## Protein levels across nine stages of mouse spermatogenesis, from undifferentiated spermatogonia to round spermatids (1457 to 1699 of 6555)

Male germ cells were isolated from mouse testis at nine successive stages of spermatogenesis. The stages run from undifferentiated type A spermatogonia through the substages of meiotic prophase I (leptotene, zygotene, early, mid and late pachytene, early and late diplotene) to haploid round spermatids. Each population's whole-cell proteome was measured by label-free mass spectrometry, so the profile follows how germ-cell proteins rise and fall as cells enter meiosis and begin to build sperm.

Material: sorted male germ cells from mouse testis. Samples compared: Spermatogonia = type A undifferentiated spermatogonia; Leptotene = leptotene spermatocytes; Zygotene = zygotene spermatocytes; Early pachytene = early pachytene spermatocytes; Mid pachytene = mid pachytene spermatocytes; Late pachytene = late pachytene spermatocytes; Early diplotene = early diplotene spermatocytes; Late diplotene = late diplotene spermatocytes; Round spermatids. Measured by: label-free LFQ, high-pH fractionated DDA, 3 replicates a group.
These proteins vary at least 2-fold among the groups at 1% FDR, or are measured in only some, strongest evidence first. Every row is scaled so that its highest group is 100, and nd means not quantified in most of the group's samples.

gene	name	Spermatogonia	Leptotene	Zygotene	Early pachytene	Mid pachytene	Late pachytene	Early diplotene	Late diplotene	Round spermatids
H1-1	Histone H1.1	21	69	100	68	29	18	19	19	27
Alkbh7	Alpha-ketoglutarate-dependent dioxygenase alkB homolog 7, mitochondrial	21	20	15	15	44	84	98	100	54
Dbn1	Drebrin	100	8	9	6	8	5	4	4	5
Utp4	U3 small nucleolar RNA-associated protein 4 homolog	100	73	64	75	50	22	16	13	17
Isyna1	Inositol-3-phosphate synthase 1	77	43	20	19	52	74	78	87	100
Trmt2a	tRNA (uracil-5-)-methyltransferase homolog A	100	86	45	25	14	11	11	13	29
Ddx3y	ATP-dependent RNA helicase DDX3Y	42	100	75	41	4	3	<1	20	7
Lca5	Lebercilin	3	nd	nd	9	99	94	89	100	34
Adprh	ADP-ribosylhydrolase ARH1	43	43	19	16	64	73	73	100	79
Mdh1b	Putative malate dehydrogenase 1B	3	nd	nd	4	44	94	81	95	100
Slc25a12	Electrogenic aspartate/glutamate antiporter SLC25A12, mitochondrial	100	2	4	7	nd	nd	nd	nd	nd
Fam118a	Protein FAM118A	16	18	33	31	68	58	94	100	90
Akap4	A-kinase anchor protein 4	nd	100	9	38	49	3	nd	1	34
Mtif2	Translation initiation factor IF-2, mitochondrial	28	13	52	79	76	71	100	99	54
Katnb1	Katanin p80 WD40 repeat-containing subunit B1	18	32	33	31	57	64	69	71	100
Ndrg1	Protein NDRG1	100	49	16	16	5	nd	nd	nd	5
H1-7	Testis-specific H1 histone	9	2	6	5	nd	nd	nd	nd	100
Mprip	Myosin phosphatase Rho-interacting protein	51	48	43	33	18	15	21	37	100
Spag8	Sperm-associated antigen 8	nd	nd	5	nd	14	35	74	78	100
Xlr3b/Xlr3c	X-linked lymphocyte-regulated protein 3B	13	82	100	76	24	19	14	16	20
Rab5a	Ras-related protein Rab-5A	48	100	70	37	10	7	nd	nd	3
Unc45a	Protein unc-45 homolog A	42	100	56	34	22	16	15	15	21
Aebp2	Zinc finger protein AEBP2	56	41	67	100	61	13	13	nd	2
Me2	NAD-dependent malic enzyme, mitochondrial	100	48	66	61	33	21	23	23	28
Pxn	Paxillin	100	38	24	20	14	11	10	15	46
Zyg11b	Protein zyg-11 homolog B	100	44	23	29	25	16	15	11	14
Man2a1	Alpha-mannosidase 2	100	6	10	10	3	2	13	3	40
Czib	CXXC motif containing zinc binding protein	32	17	22	25	49	52	73	95	100
Retreg2	Reticulophagy regulator 2	11	8	15	26	24	41	64	100	81
Glud1	Glutamate dehydrogenase 1, mitochondrial	100	54	58	60	30	17	19	21	23
Hyou1	Hypoxia up-regulated protein 1	19	34	35	48	51	61	72	100	81
Cdkn2a	Tumor suppressor ARF	100	12	7	<1	2	nd	2	nd	2
Cxadr	Coxsackievirus and adenovirus receptor homolog	9	100	34	34	10	3	1	nd	nd
Kiaa1210	Acrosomal protein KIAA1210	6	48	83	100	31	12	28	34	99
Snx8	Sorting nexin-8	71	77	100	30	7	3	nd	nd	5
Actn4	Alpha-actinin-4	100	61	52	39	32	25	20	22	29
Gpat4	Glycerol-3-phosphate acyltransferase 4	100	12	58	57	27	3	9	7	22
Tubb6	Tubulin beta-6 chain	100	4	4	3	4	7	<1	8	6
H2bc7/H2bc12/Hist1h2bp/…	Histone H2B type 1-F/J/L	50	74	100	75	30	23	15	24	29
Flot2	Flotillin-2	48	100	77	49	20	9	7	7	13
Adam1b	Disintegrin and metalloproteinase domain-containing protein 1b	nd	12	11	<1	2	18	27	79	100
Trim36	E3 ubiquitin-protein ligase Trim36	3	12	18	14	2	5	5	3	100
Nudcd2	NudC domain-containing protein 2	100	32	30	22	21	20	11	10	31
Wasf1	Actin-binding protein WASF1	100	63	57	42	13	9	5	nd	20
Pafah2	Platelet-activating factor acetylhydrolase 2, cytoplasmic	7	15	16	13	43	52	39	100	86
Rabgap1l	Rab GTPase-activating protein 1-like	17	27	70	69	91	85	82	100	87
Glce	D-glucuronyl C5-epimerase	100	23	25	22	11	9	5	5	6
Man2c1	Alpha-mannosidase 2C1	40	11	13	14	30	50	62	81	100
Rpap3	RNA polymerase II-associated protein 3	55	30	21	32	78	99	100	79	81
Mme	Neprilysin	100	<1	nd	<1	3	<1	1	2	<1
Krr1	KRR1 small subunit processome component homolog	99	92	99	100	55	31	16	16	22
Fxn	Frataxin, mitochondrial	14	3	14	54	61	78	25	100	52
Umps	Uridine 5'-monophosphate synthase	100	100	62	46	30	31	27	21	31
Irf2bp1	Interferon regulatory factor 2-binding protein 1	100	34	9	13	51	70	23	3	5
Gabarapl2	Gamma-aminobutyric acid receptor-associated protein-like 2	22	15	13	42	24	39	56	82	100
Znhit2	Zinc finger HIT domain-containing protein 2	24	10	16	29	46	47	92	100	85
Tsga10	Testis-specific gene 10 protein	<1	8	57	49	63	100	65	80	83
Map1b	Microtubule-associated protein 1B	62	100	28	16	4	6	6	6	4
Ncapg2	Condensin-2 complex subunit G2	54	93	100	60	46	33	20	15	22
Acot13	Acyl-coenzyme A thioesterase 13	100	10	19	11	7	nd	1	1	2
Cstpp1	Centriolar satellite-associated tubulin polyglutamylase complex regulator 1	nd	12	11	21	68	80	99	93	100
Kit	Mast/stem cell growth factor receptor Kit	6	100	4	2	4	nd	3	nd	4
Nat10	RNA cytidine acetyltransferase	98	98	100	69	39	35	21	21	22
Rab4b	Ras-related protein Rab-4B	13	13	22	27	27	47	68	100	100
Tmem230	Transmembrane protein 230	9	1	12	29	33	54	76	100	71
Spcs1	Signal peptidase complex subunit 1	21	11	33	74	71	91	84	100	74
Grn	Progranulin	83	39	100	44	8	4	nd	6	5
Fndc3a	Fibronectin type-III domain-containing protein 3A	24	89	100	63	13	13	20	33	57
Ldb1	LIM domain-binding protein 1	96	100	11	7	5	nd	5	3	2
Acaa1b	3-ketoacyl-CoA thiolase B, peroxisomal	87	89	100	60	29	14	5	7	6
Pbdc1	Protein PBDC1	100	81	96	66	41	20	15	17	30
Bcl10	B-cell lymphoma/leukemia 10	85	100	58	39	15	8	7	9	9
Unc119b	Protein unc-119 homolog B	100	57	35	25	26	18	11	12	24
Aff4	AF4/FMR2 family member 4	8	43	100	74	42	39	36	25	41
Lnpk	Endoplasmic reticulum junction formation protein lunapark	14	38	57	79	95	78	92	100	94
Vamp7	Vesicle-associated membrane protein 7	38	68	100	84	6	3	nd	nd	5
Nsa2	Ribosome biogenesis protein NSA2 homolog	100	42	34	34	23	18	8	7	8
Lpcat3	Lysophospholipid acyltransferase 5	15	22	46	54	53	65	90	100	99
Tecpr1	Tectonin beta-propeller repeat-containing protein 1	24	nd	nd	6	78	100	68	76	97
Glrx	Glutaredoxin-1	100	2	2	2	nd	nd	nd	nd	nd
Rnpep	Aminopeptidase B	38	2	<1	1	<1	2	2	9	100
Eif4g1	Eukaryotic translation initiation factor 4 gamma 1	100	78	47	49	36	27	24	20	34
Caprin2	Caprin-2	71	100	98	71	67	51	36	18	26
Terb1	Telomere repeats-binding bouquet formation protein 1	nd	4	29	28	48	29	100	35	23
Tbc1d5	TBC1 domain family member 5	22	18	23	26	70	87	99	100	97
Rhox13	Homeobox protein Rhox13	7	100	70	46	13	12	10	7	12
Itm2b	Integral membrane protein 2B	7	7	26	40	28	42	52	69	100
Nfic	Nuclear factor 1 C-type	100	3	nd	nd	nd	nd	<1	2	1
Nucb1	Nucleobindin-1	18	51	76	100	84	77	95	95	83
Vcpip1	Deubiquitinating protein VCPIP1	39	22	27	47	92	100	95	92	79
Mylk	Myosin light chain kinase, smooth muscle	100	24	21	17	13	8	13	11	36
Pon3	Serum paraoxonase/lactonase 3	100	6	2	6	<1	nd	nd	nd	nd
Rpl22l1	Ribosomal protein eL22-like 1	100	4	5	11	17	15	22	18	22
Rbpms	RNA-binding protein with multiple splicing	100	nd	<1	1	nd	nd	nd	nd	nd
Hp1bp3	Heterochromatin protein 1-binding protein 3	100	83	84	90	51	33	26	18	30
D1Pas1	Putative ATP-dependent RNA helicase Pl10	79	22	25	38	87	100	94	93	86
Pfn3	Profilin-3	11	11	15	10	16	11	13	2	100
Usp1	Ubiquitin carboxyl-terminal hydrolase 1	55	44	7	11	68	100	61	67	92
Fam221a	Protein FAM221A	27	17	11	10	69	76	71	100	99
Jpt1	Jupiter microtubule associated homolog 1	31	27	15	19	53	65	100	90	90
Hint3	Adenosine 5'-monophosphoramidase HINT3	12	36	63	51	62	71	73	100	70
Hexb	Beta-hexosaminidase subunit beta	100	<1	<1	nd	<1	nd	<1	nd	nd
Smpdl3b	Acid sphingomyelinase-like phosphodiesterase 3b	100	5	7	8	1	nd	nd	nd	nd
Vti1b	Vesicle transport through interaction with t-SNAREs homolog 1B	51	53	100	74	32	29	19	18	28
Pick1	PRKCA-binding protein	37	13	11	13	30	35	40	59	100
Sort1	Sortilin	56	21	34	100	19	6	6	nd	37
Anp32a	Acidic leucine-rich nuclear phosphoprotein 32 family member A	100	80	51	40	25	28	19	16	25
Ikbip	Inhibitor of nuclear factor kappa-B kinase-interacting protein	53	12	30	100	33	18	10	11	12
Dtx3l	E3 ubiquitin-protein ligase DTX3L	100	nd	1	1	nd	nd	nd	nd	nd
Acss1	Acetyl-coenzyme A synthetase 2-like, mitochondrial	100	3	3	4	nd	nd	nd	nd	1
Nol12	Nucleolar protein 12	40	35	100	56	16	24	11	8	13
Gnai3	Guanine nucleotide-binding protein G(i) subunit alpha-3	42	38	75	100	80	41	20	12	21
Lmna	Prelamin-A/C	100	18	25	24	23	23	19	20	20
Prkcd	Protein kinase C delta type	80	100	20	33	13	5	3	2	2
Ccdc15	Coiled-coil domain-containing protein 15	2	3	25	70	100	27	9	6	5
Stxbp2	Syntaxin-binding protein 2	32	28	17	13	41	66	100	78	82
Bspry	B box and SPRY domain-containing protein	17	5	4	29	20	35	73	80	100
Ipo5	Importin-5	30	22	34	35	74	80	75	85	100
Tpm4	Tropomyosin alpha-4 chain	100	31	9	6	2	1	6	<1	2
Hk1	Hexokinase-1	100	52	48	31	19	21	33	46	81
Creld2	Protein disulfide isomerase Creld2	14	28	53	76	51	40	41	43	100
Dnaja1	DnaJ homolog subfamily A member 1	67	16	32	36	86	81	88	100	92
Chek1	Serine/threonine-protein kinase Chk1	100	56	25	6	2	1	nd	nd	2
Arfgap3	ADP-ribosylation factor GTPase-activating protein 3	23	19	21	42	75	88	100	97	88
Tbc1d31	TBC1 domain family member 31	13	25	29	75	100	91	83	74	50
Gnas	Guanine nucleotide-binding protein G(s) subunit alpha isoforms XLas	59	6	20	100	55	19	6	6	10
Bad	Bcl2-associated agonist of cell death	5	15	20	34	23	44	100	31	60
Pdlim7	PDZ and LIM domain protein 7	100	4	<1	nd	nd	nd	nd	<1	nd
Btf3	Transcription factor BTF3	58	100	25	29	31	21	13	28	54
Cox4i1	Cytochrome c oxidase subunit 4 isoform 1, mitochondrial	40	20	27	38	45	64	85	100	96
Myo1e	Unconventional myosin-Ie	100	4	3	1	2	nd	nd	4	nd
Tbca	Tubulin-specific chaperone A	12	43	31	30	54	81	100	71	68
Sipa1	Signal-induced proliferation-associated protein 1	100	<1	nd	<1	1	nd	<1	1	nd
Amdhd2	N-acetylglucosamine-6-phosphate deacetylase	42	25	19	18	19	33	42	62	100
Haghl	Hydroxyacylglutathione hydrolase-like protein	4	2	nd	3	20	56	70	90	100
Wdr91	WD repeat-containing protein 91	34	100	50	33	13	14	8	2	14
Slc41a3	Solute carrier family 41 member 3	1	nd	nd	9	1	4	7	56	100
Cited1	Cbp/p300-interacting transactivator 1	1	100	7	4	nd	nd	nd	nd	nd
Brcc3	Lys-63-specific deubiquitinase BRCC36	100	59	53	40	17	13	9	6	8
Brme1	Break repair meiotic recombinase recruitment factor 1	7	20	100	64	85	49	52	59	62
Tmem43	Transmembrane protein 43	41	68	100	67	30	17	16	12	14
Morf4l1	Mortality factor 4-like protein 1	17	13	19	39	52	52	50	100	81
Ranbp17	Ran-binding protein 17	20	17	15	25	53	73	96	99	100
Galnt10	Polypeptide N-acetylgalactosaminyltransferase 10	100	nd	nd	2	nd	12	20	33	27
Kyat1	Kynurenine--oxoglutarate transaminase 1	19	33	26	41	81	70	100	97	91
Trdmt1	tRNA (cytosine(38)-C(5))-methyltransferase	50	45	57	100	70	33	10	6	8
Dync1li2	Cytoplasmic dynein 1 light intermediate chain 2	19	35	25	34	70	68	69	85	100
Stk17b	Serine/threonine-protein kinase 17B	12	31	76	72	96	100	65	43	40
Tsr2	Pre-rRNA-processing protein TSR2 homolog	53	62	100	91	36	24	20	15	26
Ilk	Scaffold protein ILK	100	49	34	39	15	14	15	17	25
Yju2b	Probable splicing factor YJU2B	20	7	nd	6	40	75	74	99	100
Cobll1	Cordon-bleu protein-like 1	100	33	5	2	nd	nd	nd	nd	nd
Smc2	Structural maintenance of chromosomes protein 2	78	100	65	44	31	25	23	21	32
Dhrs4	Dehydrogenase/reductase SDR family member 4	19	14	22	24	9	9	11	40	100
Clptm1l	Lipid scramblase CLPTM1L	16	42	75	100	41	33	74	50	58
Ikbkg	NF-kappa-B essential modulator	100	40	32	37	12	9	8	6	16
Thtpa	Thiamine-triphosphatase	22	22	10	15	34	64	100	70	62
Incenp	Inner centromere protein	39	22	13	20	19	31	66	100	33
Plec	Plectin	100	32	22	20	20	20	24	30	47
Pctp	Phosphatidylcholine transfer protein	28	19	19	26	54	93	100	99	91
Mapk8ip3	C-Jun-amino-terminal kinase-interacting protein 3	17	48	99	100	78	42	23	15	29
Ak1	Adenylate kinase isoenzyme 1	8	3	3	3	2	nd	nd	1	100
Hsd17b11	Estradiol 17-beta-dehydrogenase 11	100	1	1	3	2	nd	nd	nd	<1
Limd2	LIM domain-containing protein 2	36	21	14	26	60	89	100	100	95
Arid3a	AT-rich interactive domain-containing protein 3A	100	48	10	13	nd	nd	nd	4	41
Aurkb	Aurora kinase B	100	66	11	32	12	11	4	58	5
Cert1	Ceramide transfer protein	63	100	28	20	3	4	5	5	12
Pwp1	Periodic tryptophan protein 1 homolog	100	96	45	28	51	37	8	12	22
Bcap31	B-cell receptor-associated protein 31	67	45	100	91	42	26	20	14	18
Llgl1	Lethal(2) giant larvae protein homolog 1	100	40	2	5	2	nd	nd	nd	nd
Wdfy3	WD repeat and FYVE domain-containing protein 3	100	1	<1	<1	3	7	4	<1	8
Hnrnpa0	Heterogeneous nuclear ribonucleoprotein A0	45	20	17	20	53	55	86	100	86
Dusp3	Dual specificity protein phosphatase 3	100	33	31	22	10	nd	6	nd	36
Zranb2	Zinc finger Ran-binding domain-containing protein 2	29	18	21	22	66	100	60	46	74
Map3k7	Mitogen-activated protein kinase kinase kinase 7	52	100	94	72	31	13	7	3	11
Taf9b	Transcription initiation factor TFIID subunit 9B	34	93	100	39	7	4	9	11	16
Rab18	Ras-related protein Rab-18	27	18	37	77	72	76	76	100	74
Usp2	Ubiquitin carboxyl-terminal hydrolase 2	nd	9	6	9	45	64	56	100	92
Calm3/Calm2/Calm1	Calmodulin-3	20	23	20	28	60	86	79	100	91
Ppp1r13l	RelA-associated inhibitor	2	8	5	10	49	58	57	95	100
Abhd17b	Alpha/beta hydrolase domain-containing protein 17B	nd	6	15	9	12	24	30	47	100
Poll	DNA polymerase lambda	15	nd	7	25	83	87	100	95	74
Ofd1	Centriole and centriolar satellite protein OFD1	76	78	100	76	35	25	18	33	6
Swi5	DNA repair protein SWI5 homolog	100	29	35	31	48	45	24	6	12
Uck2	Uridine-cytidine kinase 2	76	100	4	10	3	nd	6	nd	nd
Ptpmt1	Phosphatidylglycerophosphatase and protein-tyrosine phosphatase 1	10	9	29	66	44	70	79	100	75
Dhcr7	7-dehydrocholesterol reductase	100	75	95	68	17	8	8	8	15
Actr6	Actin-related protein 6	27	17	7	31	75	100	77	82	40
Ttc8	Tetratricopeptide repeat protein 8	7	10	13	39	77	83	96	100	68
Oat	Ornithine aminotransferase, mitochondrial	43	69	54	100	72	56	34	29	20
Eif4enif1	Eukaryotic translation initiation factor 4E transporter	56	26	12	12	31	63	64	100	56
Spata1	Spermatogenesis-associated protein 1	nd	nd	nd	nd	4	11	18	40	100
Cyp11a1	Cholesterol side-chain cleavage enzyme, mitochondrial	100	45	28	36	12	4	3	13	18
Plpbp	Pyridoxal phosphate homeostasis protein	18	36	26	24	45	67	100	92	86
Cdadc1	Cytidine and dCMP deaminase domain-containing protein 1	11	14	31	35	61	80	80	80	100
Hibadh	3-hydroxyisobutyrate dehydrogenase, mitochondrial	18	26	62	74	82	74	79	100	75
Des	Desmin	100	13	20	19	5	6	4	5	13
Selenoh	Selenoprotein H	77	100	56	34	20	28	7	9	16
Hnrnpul2	Heterogeneous nuclear ribonucleoprotein U-like protein 2	59	20	22	28	83	100	88	81	75
Add1	Alpha-adducin	100	72	70	54	75	51	23	10	26
Stk3	Serine/threonine-protein kinase 3	96	27	41	100	36	24	5	5	12
Pabpn1	Polyadenylate-binding protein 2	42	26	20	22	39	60	74	93	100
Msh2	DNA mismatch repair protein Msh2	100	84	59	49	41	31	25	23	26
Heatr3	HEAT repeat-containing protein 3	61	100	45	47	39	22	9	3	10
Coq8a	Atypical kinase COQ8A, mitochondrial	36	82	100	62	26	20	11	11	11
Hydin	Hydrocephalus-inducing protein	3	5	3	4	12	37	87	56	100
Canx	Calnexin	20	33	55	71	69	73	76	100	91
Ddhd1	Phospholipase DDHD1	29	26	20	17	12	22	32	50	100
Cul9	Cullin-9	5	3	7	25	89	100	91	84	71
Myl12b	Myosin regulatory light chain 12B	100	34	24	26	21	14	13	22	23
Tbl2	Transducin beta-like protein 2	18	46	85	83	71	52	64	78	100
Arhgap10	Rho GTPase-activating protein 10	100	73	45	16	1	nd	16	1	2
Aup1	Lipid droplet-regulating VLDL assembly factor AUP1	15	34	57	53	54	70	100	83	96
Ccdc60	Coiled-coil domain-containing protein 60	nd	nd	nd	nd	1	5	5	17	100
Dnd1	Dead end protein homolog 1	100	9	1	6	4	9	3	2	3
Hsph1	Heat shock protein 105 kDa	100	61	44	31	31	22	10	7	24
Ppm1f	Protein phosphatase 1F	98	100	68	49	20	17	15	12	16
Mpc2	Mitochondrial pyruvate carrier 2	9	25	83	96	58	44	14	90	100
Kdm6a	Lysine-specific demethylase 6A	22	45	100	22	4	nd	nd	nd	nd
Tusc3	Dolichyl-diphosphooligosaccharide--protein glycosyltransferase subunit TUSC3	17	27	68	72	53	78	79	92	100
Mtmr6	Phosphatidylinositol-3,5-bisphosphate 3-phosphatase MTMR6	17	16	34	39	51	61	59	66	100
Mreg	Melanoregulin	6	13	4	nd	9	11	77	100	48
Acadm	Medium-chain specific acyl-CoA dehydrogenase, mitochondrial	100	70	61	48	39	34	29	18	18
Ddx54	ATP-dependent RNA helicase DDX54	100	39	50	29	5	5	5	4	4
Morc3	MORC family CW-type zinc finger protein 3	31	34	22	28	41	61	79	100	63
Spats2	Spermatogenesis-associated serine-rich protein 2	36	42	26	19	39	67	81	100	89
Dnajc15	DnaJ homolog subfamily C member 15	7	8	7	66	100	92	68	49	82
Elmo1	Engulfment and cell motility protein 1	100	44	39	21	15	14	7	8	10
Calr3	Calreticulin-3	nd	nd	15	7	nd	nd	<1	2	100
Cog3	Conserved oligomeric Golgi complex subunit 3	22	29	38	40	74	93	96	100	90
Ap3s2	AP-3 complex subunit sigma-2	9	100	96	40	14	6	7	10	20
Nedd8	Ubiquitin-like protein NEDD8	1	4	4	37	31	97	70	81	100
Capn7	Calpain-7	31	100	46	18	12	2	3	2	9
Os9	Protein OS-9	13	28	40	56	47	60	79	100	71
Iqub	IQ motif and ubiquitin-like domain-containing protein	nd	nd	9	nd	15	28	32	46	100
Selenom	Selenoprotein M	38	100	66	49	31	19	18	16	11
Snap23	Synaptosomal-associated protein 23	45	54	100	79	43	21	15	20	33
Golga2	Golgin subfamily A member 2	23	28	34	48	80	87	94	100	71
Spata16	Spermatogenesis-associated protein 16	2	2	nd	nd	52	100	15	31	45
Tle3	Transducin-like enhancer protein 3	100	37	8	10	4	2	<1	1	4
Macf1	Microtubule-actin cross-linking factor 1, isoforms 1/2/3/4	32	21	69	81	100	87	78	81	70
Cyp20a1	Cytochrome P450 20A1	100	19	37	18	2	5	4	2	3
Cnnm4	Metal transporter CNNM4	10	31	46	39	79	96	92	100	97